# Protein levels across hypopharyngeal, mandibular and salivary glands of Bombus terrestris queens and workers [1-246 of 1232]

Three paired exocrine glands in the head of the buff-tailed bumble bee were dissected from egg-laying queens and from workers: the hypopharyngeal glands, the mandibular glands and the cephalic salivary glands. Adults use secretions from these glands in the food they regurgitate to larvae. In bumble bees, larvae in close contact with the queen develop differently from those fed mainly by workers, and the study asks which gland secretions might carry that caste-specific signal. Each protein's level is compared across the six gland-and-caste combinations.

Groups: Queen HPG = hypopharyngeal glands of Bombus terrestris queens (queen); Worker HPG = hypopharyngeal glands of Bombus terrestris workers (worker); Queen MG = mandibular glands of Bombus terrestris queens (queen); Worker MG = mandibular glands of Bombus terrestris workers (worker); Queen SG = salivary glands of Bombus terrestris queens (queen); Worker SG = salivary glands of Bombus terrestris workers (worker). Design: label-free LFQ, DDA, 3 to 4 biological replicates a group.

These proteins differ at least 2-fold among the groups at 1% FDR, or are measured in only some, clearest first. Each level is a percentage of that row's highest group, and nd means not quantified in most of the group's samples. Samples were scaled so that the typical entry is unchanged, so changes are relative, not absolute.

| Gene or accession | Description | Queen HPG | Worker HPG | Queen MG | Worker MG | Queen SG | Worker SG |
| --- | --- | --- | --- | --- | --- | --- | --- |
| XP_020724179.1 | mitochondrial import inner membrane translocase subunit Tim10 B isoform X4 | <1 | <1 | 41 | 51 | 53 | 100 |
| XP_003402295.1 | conserved oligomeric Golgi complex subunit 5 isoform X1 | <1 | <1 | 44 | 100 | nd | nd |
| XP_012166020.1 | N-alpha-acetyltransferase 11 | 73 | 100 | <1 | <1 | nd | nd |
| XP_012169702.1 | RNA-binding protein with serine-rich domain 1-A | 60 | 100 | <1 | <1 | <1 | nd |
| XP_020724163.1 | mitochondrial import inner membrane translocase subunit Tim10 B isoform X4 | <1 | <1 | <1 | <1 | 57 | 100 |
| XP_003399227.2 | fibrillin-2 | 3 | <1 | 48 | 79 | 100 | 54 |
| XP_003394581.1 | thioredoxin domain-containing protein 17 | 12 | 10 | 82 | 100 | 1 | <1 |
| XP_003397934.1 | V-type proton ATPase subunit D | 1 | 1 | 100 | 62 | 16 | 20 |
| XP_020724189.1 | mitochondrial import inner membrane translocase subunit Tim10 B isoform X4 | <1 | <1 | 19 | 26 | 19 | 100 |
| XP_003403018.2 | cysteine-rich with EGF-like domain protein 2 | 75 | 100 | <1 | <1 | 2 | <1 |
| XP_020724167.1 | mitochondrial import inner membrane translocase subunit Tim10 B isoform X4 | 1 | 1 | 60 | 100 | 22 | 51 |
| XP_012175654.1 | cytochrome b-c1 complex subunit 8 | <1 | nd | 59 | 54 | 100 | 80 |
| XP_020724226.1 | mitochondrial import inner membrane translocase subunit Tim10 B isoform X4 | <1 | <1 | 85 | 100 | 19 | 86 |
| XP_003393518.1 | probable small nuclear ribonucleoprotein Sm D2 | <1 | nd | nd | nd | 100 | 62 |
| XP_003401388.1 | golgin subfamily A member 7 isoform X2 | 100 | 58 | <1 | <1 | 3 | nd |
| XP_012168601.1 | peptidyl-prolyl cis-trans isomerase | nd | nd | 45 | 100 | <1 | <1 |
| XP_020724174.1 | mitochondrial import inner membrane translocase subunit Tim10 B isoform X4 | 1 | 1 | 2 | 3 | 92 | 100 |
| XP_003396019.2 | septin-2 | <1 | <1 | 100 | 19 | <1 | nd |
| XP_012163276.1 | vacuolar protein sorting-associated protein 35 isoform X2 | 5 | 2 | 100 | 60 | 31 | 47 |
| XP_003402925.1 | UDP-glucuronosyltransferase 2B15 | 97 | 100 | 24 | 32 | 8 | 1 |
| XP_020720960.1 | nascent polypeptide-associated complex subunit alpha isoform X4 | 3 | 3 | 95 | 100 | <1 | nd |
| XP_003399630.1 | DEAD-box helicase Dbp80 | 100 | 90 | nd | <1 | nd | nd |
| XP_003398614.1 | 28S ribosomal protein S24, mitochondrial | 100 | 87 | 2 | <1 | 29 | 7 |
| XP_020722259.1 | sialidase | 70 | 100 | <1 | nd | <1 | nd |
| XP_003399339.1 | coiled-coil-helix-coiled-coil-helix domain-containing protein 10, mitochondrial | 45 | 34 | 2 | <1 | 100 | 53 |
| XP_003401867.1 | dnaJ homolog subfamily C member 1 | nd | nd | 63 | 100 | <1 | nd |
| XP_012163762.1 | putative ferric-chelate reductase 1 homolog isoform X2 | 5 | <1 | 100 | 16 | 29 | 24 |
| XP_012165162.1 | nucleobindin-2 | 5 | 3 | 9 | 8 | 100 | 65 |
| XP_012167000.1 | UPF0505 protein C16orf62 homolog isoform X3 | 100 | 77 | 2 | 1 | nd | nd |
| XP_012174093.1 | 5'-AMP-activated protein kinase subunit beta-1 | 88 | 100 | 3 | 2 | nd | nd |
| XP_003400765.1 | NADH dehydrogenase [ubiquinone] 1 beta subcomplex subunit 10 | 3 | 2 | 100 | 68 | 8 | 3 |
| XP_012176341.1 | TBC1 domain family member 1 isoform X2 | 100 | 89 | 39 | 67 | 2 | 2 |
| XP_012170343.1 | protein ABHD4 isoform X3 | 7 | 3 | 100 | 76 | 41 | 70 |
| XP_003396642.1 | vesicle transport protein GOT1B | nd | nd | <1 | 14 | 100 | 75 |
| XP_003403110.1 | ubiquitin-conjugating enzyme E2 J2 | 6 | <1 | 100 | 15 | 8 | 8 |
| XP_012168742.1 | glucose dehydrogenase | 5 | 4 | 5 | 7 | 100 | 85 |
| XP_003394725.1 | protein RER1 isoform X2 | <1 | 1 | 100 | 8 | 6 | nd |
| XP_003395091.1 | alcohol dehydrogenase class-3 | 8 | 4 | 76 | 23 | 100 | 96 |
| XP_003398709.1 | eukaryotic peptide chain release factor GTP-binding subunit ERF3A | 5 | 5 | 7 | 14 | 100 | 74 |
| XP_003398478.1 | FIT family protein CG10671 | 2 | nd | 100 | 41 | 3 | <1 |
| XP_003393695.1 | uncharacterized protein LOC100647287 | 7 | 2 | 100 | 28 | 11 | 8 |
| XP_003402669.1 | rab GDP dissociation inhibitor beta | 83 | 100 | 4 | 14 | 5 | 2 |
| XP_012168752.1 | proton-coupled amino acid transporter-like protein pathetic isoform X4 | 1 | 2 | 100 | 50 | 1 | 2 |
| XP_012170877.1 | ATP-dependent (S)-NAD(P)H-hydrate dehydratase isoform X3 | 60 | 100 | nd | 2 | 3 | nd |
| XP_020723531.1 | glucose dehydrogenase | 13 | 7 | 34 | 13 | 100 | 91 |
| XP_020724309.1 | vigilin | 95 | 100 | 4 | 8 | 4 | 4 |
| XP_003394164.1 | 26S proteasome non-ATPase regulatory subunit 14 | 3 | 3 | 100 | 15 | 18 | 7 |
| XP_012176334.1 | TBC1 domain family member 1 isoform X2 | 100 | 76 | 34 | 24 | 10 | 4 |
| XP_020719193.1 | NIF3-like protein 1 isoform X3 | nd | nd | 5 | 8 | 98 | 100 |
| XP_012166132.1 | protein couch potato | 92 | 100 | 5 | 37 | 5 | 3 |
| XP_020720326.1 | lissencephaly-1 homolog | 2 | 2 | 100 | 32 | 10 | 8 |
| XP_012167856.1 | tripeptidyl-peptidase 2 | 16 | 19 | 2 | nd | 100 | 53 |
| XP_003397432.1 | very long-chain specific acyl-CoA dehydrogenase, mitochondrial | 3 | 7 | 16 | 46 | 61 | 100 |
| XP_012176757.1 | proline dehydrogenase 1, mitochondrial | 100 | 72 | 15 | 4 | 3 | nd |
| XP_012176756.1 | proline dehydrogenase 1, mitochondrial | 12 | 11 | 11 | 6 | 54 | 100 |
| XP_003398947.1 | transmembrane protein 177 | 70 | 100 | 6 | 31 | nd | 1 |
| XP_003396356.1 | armadillo repeat-containing protein 8 isoform X2 | 11 | 7 | 38 | 11 | 67 | 100 |
| XP_012163854.1 | V-type proton ATPase subunit C isoform X1 | 100 | 70 | 79 | 22 | 4 | nd |
| XP_012172166.1 | ornithine aminotransferase, mitochondrial | 77 | 100 | 5 | 6 | 5 | 2 |
| XP_012172918.1 | UPF0568 protein C14orf166 homolog | 47 | 100 | 2 | 16 | 33 | 22 |
| XP_012166796.1 | mitochondrial folate transporter/carrier | 100 | 81 | 28 | 23 | 8 | 3 |
| XP_020721075.1 | eukaryotic translation initiation factor 3 subunit F | 12 | 14 | 46 | 100 | 3 | nd |
| XP_020720853.1 | filamin-A isoform X3 | 4 | 7 | 100 | 77 | 34 | 29 |
| XP_003396242.1 | myosin regulatory light chain sqh | 34 | 25 | 79 | 100 | 4 | 16 |
| XP_012163635.1 | glutathione S-transferase | 4 | 3 | 100 | 12 | 15 | 7 |
| XP_003398775.1 | ubiquitin carboxyl-terminal hydrolase isozyme L5 | 75 | 72 | 100 | 79 | 15 | 3 |
| XP_020719878.1 | phosphatidylinositol 4-kinase alpha | 43 | 100 | 2 | nd | 10 | nd |
| XP_020719893.1 | venom dipeptidyl peptidase 4 isoform X2 | 81 | 100 | 3 | 9 | 11 | 13 |
| XP_003394967.1 | transmembrane protein 147 | 100 | 75 | 47 | 50 | 13 | 4 |
| XP_003399989.1 | ATPase family AAA domain-containing protein 3 | 100 | 59 | 9 | 14 | 6 | 2 |
| XP_003395723.2 | transportin-1 | 100 | 95 | 19 | 20 | 32 | 4 |
| XP_003394630.1 | clustered mitochondria protein homolog | 8 | 7 | 100 | 43 | 77 | 60 |
| XP_012176601.1 | clavesin-2 | 9 | 1 | 100 | 4 | 5 | nd |
| XP_003398570.1 | immunoglobulin-binding protein 1 | 10 | 13 | 71 | 49 | 72 | 100 |
| XP_012165148.1 | serine/threonine-protein phosphatase 6 regulatory subunit 3 | 12 | 9 | 81 | 37 | 49 | 100 |
| XP_012169573.1 | 60S ribosomal protein L6 | 10 | 4 | 7 | 5 | 100 | 57 |
| XP_012169100.1 | golgin subfamily A member 4 isoform X2 | 95 | 100 | 26 | 34 | 10 | 11 |
| XP_020723562.1 | uncharacterized protein LOC100650867 | 11 | 11 | 35 | 65 | 100 | 88 |
| XP_003397436.1 | adenylate kinase | nd | 4 | 14 | 43 | 100 | 91 |
| XP_003396823.1 | receptor expression-enhancing protein 5 isoform X1 | 100 | 61 | nd | nd | 6 | 3 |
| XP_003394798.1 | 39S ribosomal protein L15, mitochondrial | 92 | 100 | 14 | 24 | 17 | 4 |
| XP_003396764.1 | conserved oligomeric Golgi complex subunit 6 | 3 | nd | 100 | 28 | 16 | 7 |
| XP_003399424.1 | actin-related protein 2/3 complex subunit 4 | 15 | 5 | 100 | 57 | 97 | 54 |
| XP_012174395.1 | 40S ribosomal protein S15 | 89 | 100 | 6 | 22 | 3 | 8 |
| XP_020721337.1 | atypical protein kinase C isoform X3 | 100 | 87 | 16 | 23 | 11 | 7 |
| XP_003393834.1 | myelin P2 protein isoform X2 | 20 | 14 | 100 | 27 | 14 | 7 |
| XP_020721903.1 | WD repeat, SAM and U-box domain-containing protein 1 isoform X1 | 74 | 76 | 72 | 100 | 27 | 3 |
| XP_012175579.1 | histone H2B | 7 | 4 | 58 | 100 | 56 | 88 |
| XP_003398432.1 | pancreatic lipase-related protein 2 | 58 | 62 | 100 | 41 | 3 | nd |
| XP_020719892.1 | venom dipeptidyl peptidase 4 isoform X2 | 100 | 53 | 24 | 4 | nd | nd |
| XP_003394920.1 | mitochondrial pyruvate carrier 1 | 1 | nd | 100 | 18 | 4 | nd |
| XP_012167687.1 | malectin-A | 100 | 68 | 9 | 5 | 15 | nd |
| XP_020718571.1 | nucleoplasmin-like protein isoform X2 | 100 | 98 | 26 | 44 | 8 | 4 |
| XP_003396679.1 | enoyl-CoA delta isomerase 1, mitochondrial isoform X1 | 5 | 5 | 100 | 56 | 17 | nd |
| XP_020723223.1 | mitochondrial import inner membrane translocase subunit Tim17-A | 7 | 7 | 100 | 34 | 38 | 21 |
| XP_012165992.1 | cat eye syndrome critical region protein 5-like | 79 | 100 | 10 | 13 | nd | nd |
| XP_020719539.1 | titin | 100 | 92 | 25 | 35 | 12 | 6 |
| XP_003394892.1 | tubulointerstitial nephritis antigen-like | 2 | 2 | 100 | 17 | 12 | nd |
| XP_003397955.1 | sortilin-related receptor | 11 | 12 | 100 | 78 | 22 | 38 |
| XP_003402305.2 | 60S ribosomal protein L7a | 8 | 11 | 100 | 58 | 19 | 3 |
| XP_003399149.1 | cleft lip and palate transmembrane protein 1-like protein | 68 | 100 | 4 | 13 | 11 | 4 |
| XP_020723273.1 | hemocyte protein-glutamine gamma-glutamyltransferase | 82 | 100 | 6 | 9 | 7 | 10 |
| XP_003394009.1 | ATP synthase subunit O, mitochondrial | 14 | 13 | 59 | 46 | 100 | 70 |
| XP_003401476.1 | uncharacterized protein LOC100651819 | 100 | 84 | 17 | 19 | 7 | 2 |
| XP_003403397.3 | cytochrome P450 6k1-like, partial | 6 | 2 | 100 | 22 | 25 | 9 |
| XP_012173431.1 | FAD-dependent oxidoreductase domain-containing protein 1 isoform X2 | 3 | nd | 100 | 20 | 22 | 3 |
| XP_003395337.1 | 1-acyl-sn-glycerol-3-phosphate acyltransferase gamma | 10 | 10 | 100 | 26 | 13 | 5 |
| XP_012172171.1 | SWI/SNF complex subunit SMARCC2 | 19 | 3 | 100 | 46 | 16 | 4 |
| XP_003393545.1 | charged multivesicular body protein 6 | 100 | 93 | 29 | 24 | 14 | 5 |
| XP_020724206.1 | mitochondrial import inner membrane translocase subunit Tim10 B isoform X4 | 5 | 6 | 41 | 25 | 100 | 84 |
| XP_012174112.1 | stress-induced-phosphoprotein 1 | 3 | nd | 58 | 100 | nd | nd |
| XP_003398064.1 | dnaJ homolog subfamily C member 3 | 34 | 50 | 100 | 70 | 21 | 7 |
| XP_003400906.1 | T-complex protein 1 subunit delta | 53 | 63 | 100 | 96 | 2 | nd |
| XP_012165786.1 | adenosylhomocysteinase 2 isoform X4 | 7 | 4 | 100 | 16 | 5 | 3 |
| XP_020719820.1 | C-terminal-binding protein | 12 | 11 | 17 | 12 | 68 | 100 |
| XP_012163070.1 | 60S ribosomal protein L12 | 14 | 11 | 94 | 35 | 76 | 100 |
| XP_003396168.1 | mitochondrial import receptor subunit TOM70 | 17 | 15 | 98 | 100 | 10 | 10 |
| XP_012172744.1 | tetratricopeptide repeat protein 39B | 100 | 79 | 4 | 5 | 6 | nd |
| XP_003397230.1 | malate dehydrogenase, mitochondrial | 100 | 50 | 3 | 6 | nd | nd |
| XP_012167179.1 | spermine synthase | 100 | 86 | 22 | 27 | 22 | 4 |
| XP_003399106.1 | alpha-soluble NSF attachment protein | 93 | 100 | 28 | 34 | 11 | 5 |
| XP_012168041.1 | fasciclin-2 isoform X3 | 5 | 5 | 100 | 67 | 32 | 39 |
| XP_020718372.1 | proton-coupled amino acid transporter-like protein pathetic isoform X2 | 3 | 3 | 100 | 24 | 12 | 14 |
| XP_020724136.1 | splicing factor 3B subunit 1 isoform X2 | nd | nd | nd | <1 | 7 | 100 |
| XP_003400294.1 | mRNA-decapping enzyme 1A | 13 | 6 | 100 | 87 | 41 | 25 |
| XP_012165004.1 | golgin subfamily B member 1 isoform X3 | 100 | 62 | 16 | 5 | 8 | 8 |
| XP_020719210.1 | NIF3-like protein 1 isoform X3 | 45 | 100 | 7 | 9 | 13 | 19 |
| XP_003397048.1 | 40S ribosomal protein S20 | 100 | 59 | 6 | 4 | 12 | nd |
| XP_020721760.1 | glutamine-dependent NAD(+) synthetase | 7 | 6 | 100 | 27 | 18 | 15 |
| XP_012169272.1 | coatomer subunit epsilon | 100 | 80 | 16 | 20 | 16 | 5 |
| XP_020723303.1 | probable small nuclear ribonucleoprotein Sm D1 isoform X2 | 5 | 5 | 100 | 14 | 15 | 9 |
| XP_012173642.1 | myoneurin | 100 | 92 | 13 | 19 | 8 | 9 |
| XP_020723594.1 | kynurenine--oxoglutarate transaminase 3 | 100 | 68 | 23 | 12 | 10 | 4 |
| XP_020719053.1 | UDP-galactose translocator | 5 | 4 | 27 | 100 | 7 | 9 |
| XP_020723901.1 | histone H2A.V | 12 | 12 | 100 | 44 | 36 | 30 |
| XP_003394533.1 | calumenin-B | 5 | 6 | 100 | 19 | 18 | nd |
| XP_012164518.1 | uncharacterized protein LOC100651366 | 16 | 13 | 100 | 45 | 59 | 61 |
| XP_003399199.1 | nuclear protein localization protein 4 homolog | 14 | 4 | 100 | 3 | 12 | nd |
| XP_012169428.1 | enhancer of mRNA-decapping protein 4 | 13 | 11 | 33 | 13 | 100 | 93 |
| XP_012169320.1 | glutaredoxin-related protein 5, mitochondrial | 11 | 12 | 5 | 7 | 71 | 100 |
| XP_012166787.1 | dolichyl-diphosphooligosaccharide--protein glycosyltransferase subunit 1 | 70 | 100 | 3 | 38 | 8 | nd |
| XP_003396775.3 | L-lactate dehydrogenase isoform X2 | 14 | 3 | 100 | 25 | 31 | 26 |
| XP_003401606.2 | U1 small nuclear ribonucleoprotein A | 6 | 9 | 100 | 55 | 18 | 23 |
| XP_012165571.1 | ubiquitin carboxyl-terminal hydrolase 47 isoform X3 | 6 | 1 | 31 | 35 | 100 | 55 |
| XP_012169017.1 | elongation factor Ts, mitochondrial | 100 | 73 | 5 | 7 | 8 | nd |
| XP_012176035.1 | dehydrogenase/reductase SDR family protein 7-like | 13 | 8 | 100 | 25 | 19 | 18 |
| XP_012172373.1 | aldose reductase | 16 | 13 | 22 | 21 | 100 | 90 |
| XP_020719974.1 | uncharacterized protein LOC100648329 isoform X1 | 73 | 81 | 72 | 100 | 8 | 4 |
| XP_012163282.1 | vacuolar protein sorting-associated protein 35 isoform X2 | 100 | 88 | 16 | 10 | nd | nd |
| XP_003394685.1 | cytochrome c oxidase subunit 6A1, mitochondrial | 10 | 11 | 47 | 44 | 69 | 100 |
| XP_003399403.1 | actin-related protein 2/3 complex subunit 4 | 10 | 6 | nd | 5 | 100 | 93 |
| XP_003396943.1 | ras-related protein Rab-21 | 100 | 57 | 58 | 78 | 15 | 3 |
| XP_003397538.1 | nucleolin | 100 | 95 | nd | 3 | nd | nd |
| XP_003402905.1 | eukaryotic translation initiation factor 3 subunit M isoform X1 | 13 | 15 | 100 | 36 | 19 | 25 |
| XP_020721918.1 | uncharacterized protein LOC100650700 | 100 | 91 | 15 | 22 | 23 | 6 |
| XP_003398727.1 | 60S ribosomal protein L17 | 100 | 51 | 6 | 5 | nd | nd |
| XP_003397416.1 | 40S ribosomal protein S8 | 12 | 12 | 100 | 31 | 64 | 79 |
| XP_003399789.1 | myosin heavy chain 95F | 82 | 100 | 14 | 23 | 25 | 8 |
| XP_003402589.1 | delta-1-pyrroline-5-carboxylate dehydrogenase, mitochondrial | 100 | 85 | 21 | 12 | 11 | 16 |
| XP_003397180.1 | 4-nitrophenylphosphatase | nd | nd | 100 | 45 | 3 | 15 |
| XP_003400249.1 | isochorismatase domain-containing protein 2 | 100 | 77 | 35 | 23 | 5 | 5 |
| XP_012169743.1 | UPF0598 protein CG30010 isoform X2 | 10 | 10 | 38 | 26 | 63 | 100 |
| XP_003394481.1 | probable glutamine--tRNA ligase isoform X2 | 4 | nd | 100 | 22 | 19 | 20 |
| XP_003395180.1 | tubulin beta-1 chain | 100 | 95 | 27 | 31 | 11 | 9 |
| XP_020720325.1 | lissencephaly-1 homolog | 28 | 15 | 100 | 21 | 13 | 10 |
| XP_012173316.1 | GPI transamidase component PIG-S | 16 | 10 | 100 | 53 | 30 | 23 |
| XP_003399522.1 | lambda-crystallin homolog | 8 | 7 | 100 | 26 | 29 | 18 |
| XP_012173573.1 | protein YIF1B-A | 96 | 100 | 5 | 7 | 7 | nd |
| XP_003398082.1 | probable 2-oxoglutarate dehydrogenase E1 component DHKTD1, mitochondrial isoform X1 | 18 | 14 | 41 | 15 | 100 | 98 |
| XP_003401313.1 | actin-related protein 1 | 94 | 100 | 8 | 16 | 20 | nd |
| XP_012168785.2 | inositol polyphosphate 1-phosphatase | 100 | 85 | 11 | 11 | 14 | nd |
| XP_003402160.1 | electron transfer flavoprotein subunit alpha, mitochondrial | 6 | 6 | 93 | 100 | 11 | 8 |
| XP_003403025.2 | GTP-binding protein 128up | 12 | 16 | 100 | 30 | 24 | 9 |
| XP_003399091.2 | valine--tRNA ligase | 100 | 93 | 56 | 61 | 21 | 9 |
| XP_003393227.2 | elongation factor G, mitochondrial | 100 | 65 | 24 | 16 | 14 | 8 |
| XP_012167676.1 | protein bicaudal D | 18 | 12 | 100 | 73 | 72 | 77 |
| XP_003397877.1 | uncharacterized protein LOC100645203 | 11 | 13 | 100 | 23 | 32 | 31 |
| XP_003402252.1 | ER membrane protein complex subunit 4 | 21 | 10 | 100 | 41 | 3 | nd |
| XP_020723155.1 | uncharacterized protein LOC100646205 | 36 | 32 | 10 | 6 | 100 | 53 |
| XP_003398738.1 | 26S proteasome non-ATPase regulatory subunit 2 | 15 | 18 | 81 | 71 | 100 | 91 |
| XP_003399956.1 | 6-phosphogluconate dehydrogenase, decarboxylating | 100 | 87 | 53 | 73 | 6 | nd |
| XP_003399094.1 | valine--tRNA ligase | 29 | 22 | 81 | 100 | 4 | nd |
| XP_012164458.1 | mitochondrial glutamate carrier 1 isoform X2 | 8 | 5 | 100 | 28 | 16 | nd |
| XP_020721644.1 | protein dopey-1 homolog | 10 | 4 | 100 | 9 | 15 | nd |
| XP_012172173.1 | protein PTCD3 homolog, mitochondrial | 9 | 10 | 100 | 28 | 12 | 19 |
| XP_003396850.1 | putative ATP synthase subunit f, mitochondrial | 3 | nd | 11 | nd | 100 | 47 |
| XP_012167254.1 | ras-related protein Rab-5C | 100 | 92 | 23 | 26 | 5 | nd |
| XP_012167943.1 | glyoxalase domain-containing protein 4 | 91 | 100 | 9 | 14 | 19 | 9 |
| XP_003394010.1 | coatomer subunit alpha-like, partial | 14 | 19 | 81 | 55 | 75 | 100 |
| XP_003399785.1 | probable pyruvate dehydrogenase E1 component subunit alpha, mitochondrial isoform X2 | 4 | 13 | nd | nd | 56 | 100 |
| XP_003394847.1 | 39S ribosomal protein L28, mitochondrial | 15 | 7 | 100 | 25 | 43 | 27 |
| XP_003397158.1 | ubiquitin thioesterase OTU1 | 11 | 5 | 100 | 34 | 26 | nd |
| XP_003394789.1 | lipase maturation factor 2 | nd | nd | 100 | 2 | 27 | nd |
| XP_012176361.1 | protein mago nashi homolog | 40 | 12 | 78 | 49 | 100 | 54 |
| XP_012175289.2 | ras GTPase-activating protein-binding protein 2 | 93 | 100 | 17 | 22 | 30 | 16 |
| XP_012170065.2 | probable phosphoglycerate kinase | 11 | 8 | 64 | 100 | 10 | 16 |
| XP_003394773.2 | activated RNA polymerase II transcriptional coactivator p15 | 5 | 9 | 72 | 56 | 100 | 80 |
| XP_003399714.1 | peroxiredoxin-6 | 9 | 11 | 15 | 16 | 42 | 100 |
| XP_012166755.1 | glycoprotein-N-acetylgalactosamine 3-beta-galactosyltransferase 1 | 13 | 12 | 100 | 52 | 15 | 19 |
| XP_003401407.1 | WD40 repeat-containing protein SMU1 | 43 | 4 | 100 | 6 | 30 | nd |
| XP_003401434.1 | protein krasavietz | 12 | 6 | 100 | 35 | 33 | nd |
| XP_003400744.3 | protein dj-1beta | 5 | 4 | 100 | 8 | 20 | nd |
| XP_003399824.1 | prenylated Rab acceptor protein 1 | 20 | 10 | 100 | 5 | 25 | nd |
| XP_003402144.1 | guanine nucleotide-binding protein subunit gamma-1 | 100 | 100 | 16 | 23 | 19 | 11 |
| XP_003398713.1 | 60S ribosomal protein L17 | 13 | 4 | 100 | 31 | 24 | nd |
| XP_012163870.1 | probable ubiquitin carboxyl-terminal hydrolase FAF-X isoform X2 | 8 | nd | 100 | 81 | 71 | 20 |
| XP_012171987.1 | glutaredoxin-C4 | 75 | 100 | 24 | 22 | 29 | 9 |
| XP_003403227.1 | peptidyl-prolyl cis-trans isomerase NIMA-interacting 4 | 14 | 8 | 100 | 94 | 65 | 49 |
| XP_003394768.1 | activated RNA polymerase II transcriptional coactivator p15 | 98 | 100 | 16 | 20 | 16 | 15 |
| XP_020720595.1 | mannose-6-phosphate isomerase | 13 | 14 | 11 | 26 | 65 | 100 |
| XP_012172491.1 | mannosyl-oligosaccharide glucosidase GCS1 | 9 | 4 | 11 | 13 | 100 | 92 |
| XP_012166234.2 | PC4 and SFRS1-interacting protein isoform X2 | 79 | 92 | 100 | 83 | 39 | 6 |
| XP_003401295.1 | exportin-7 isoform X1 | 3 | 9 | nd | 18 | 39 | 100 |
| XP_012167270.1 | protein Mo25 isoform X2 | 12 | 37 | 12 | 49 | 84 | 100 |
| XP_012164376.1 | luciferin 4-monooxygenase | 100 | 83 | 32 | 20 | 21 | 9 |
| XP_003399805.1 | prenylated Rab acceptor protein 1 | 6 | nd | 100 | 14 | 8 | nd |
| XP_012168321.1 | UDP-glucose:glycoprotein glucosyltransferase isoform X3 | 20 | 12 | 100 | 40 | 39 | 37 |
| XP_012173053.1 | 27 kDa hemolymph protein | 100 | 74 | 7 | 8 | 17 | 7 |
| XP_003395481.3 | pre-mRNA-processing factor 39 | 2 | nd | 34 | 100 | 32 | 25 |
| XP_012164879.1 | elongator complex protein 4 | 14 | 14 | 18 | 26 | 52 | 100 |
| XP_020722953.1 | eukaryotic initiation factor 4A-I | 17 | 16 | 70 | 46 | 73 | 100 |
| XP_012170862.1 | AP-1 complex subunit beta-1 isoform X2 | 6 | 8 | 100 | 46 | 24 | 16 |
| XP_003394260.1 | NADH dehydrogenase [ubiquinone] 1 alpha subcomplex subunit 6 | 18 | 14 | 90 | 61 | 73 | 100 |
| XP_012173081.1 | RNA-binding protein squid | 15 | 11 | 100 | 52 | 52 | 55 |
| XP_012170427.1 | sorting and assembly machinery component 50 homolog isoform X2 | 91 | 100 | 19 | 35 | 20 | 4 |
| XP_012168728.1 | alpha-tocopherol transfer protein-like isoform X2 | 13 | 16 | 100 | 33 | 46 | 67 |
| XP_012176483.1 | mpv17-like protein isoform X4 | 77 | 54 | 100 | 98 | 24 | 5 |
| XP_012164034.1 | D-2-hydroxyglutarate dehydrogenase, mitochondrial | 22 | 19 | 100 | 54 | 98 | 99 |
| XP_020722482.1 | carboxypeptidase Q | 100 | 99 | 5 | 14 | 7 | nd |
| XP_012172175.1 | phosphatidylinositol 4-kinase type 2-alpha isoform X2 | 14 | 13 | 41 | 39 | 83 | 100 |
| XP_012163379.1 | malate dehydrogenase, cytoplasmic | 100 | 41 | 7 | 13 | nd | nd |
| XP_012172269.2 | uncharacterized protein LOC105666538 | 100 | 94 | 19 | 21 | 8 | 13 |
| XP_012166722.1 | protein slit isoform X3 | 8 | 11 | 100 | 34 | 46 | 68 |
| XP_020723800.1 | dynamin-like 120 kDa protein, mitochondrial | 100 | 97 | 15 | 8 | 9 | 5 |
| XP_003399740.1 | insulin-like growth factor 2 mRNA-binding protein 1 | 89 | 93 | 100 | 75 | 8 | nd |
| XP_003396864.1 | lisH domain and HEAT repeat-containing protein KIAA1468 homolog | 37 | 38 | 66 | 100 | 7 | nd |
| XP_003397683.1 | innexin inx1 | 15 | 19 | 14 | 24 | 100 | 84 |
| XP_012168502.1 | 1,4-alpha-glucan-branching enzyme | 16 | 8 | 100 | 18 | 53 | 67 |
| XP_003400499.1 | nuclear pore membrane glycoprotein 210 | 75 | 100 | 21 | 19 | 29 | 8 |
| XP_020719453.1 | uncharacterized protein LOC100648250 | 22 | 10 | 100 | 24 | 9 | 11 |
| XP_020719578.1 | syntaxin-7 | 90 | 100 | 30 | 24 | 26 | 14 |
| XP_012168479.1 | ER lumen protein-retaining receptor | 8 | nd | 6 | 32 | 91 | 100 |
| XP_012171775.1 | endoplasmic reticulum mannosyl-oligosaccharide 1,2-alpha-mannosidase | 100 | 79 | 20 | 7 | 14 | nd |
| XP_003394953.1 | transmembrane protein 147 | 15 | 16 | 94 | 100 | 21 | 28 |
| XP_012163927.1 | exocyst complex component 5 | 100 | 70 | nd | 4 | nd | nd |
| XP_012167748.1 | thioredoxin reductase 1, mitochondrial isoform X3 | 100 | 88 | 38 | 57 | 13 | 14 |

Several distinct paralogues annotated as small mitochondrial inner-membrane translocase (Tim) subunits are close to zero in the hypopharyngeal glands and peak in salivary or mandibular glands. The hypopharyngeal glands of both castes carry the highest levels of a UDP-glucuronosyltransferase, two sialidases and a mucin-5AC-like protein, consistent with a secretory gland that makes glycosylated and enzymatic products. Nucleobindin-2 is highest in the salivary glands of both castes.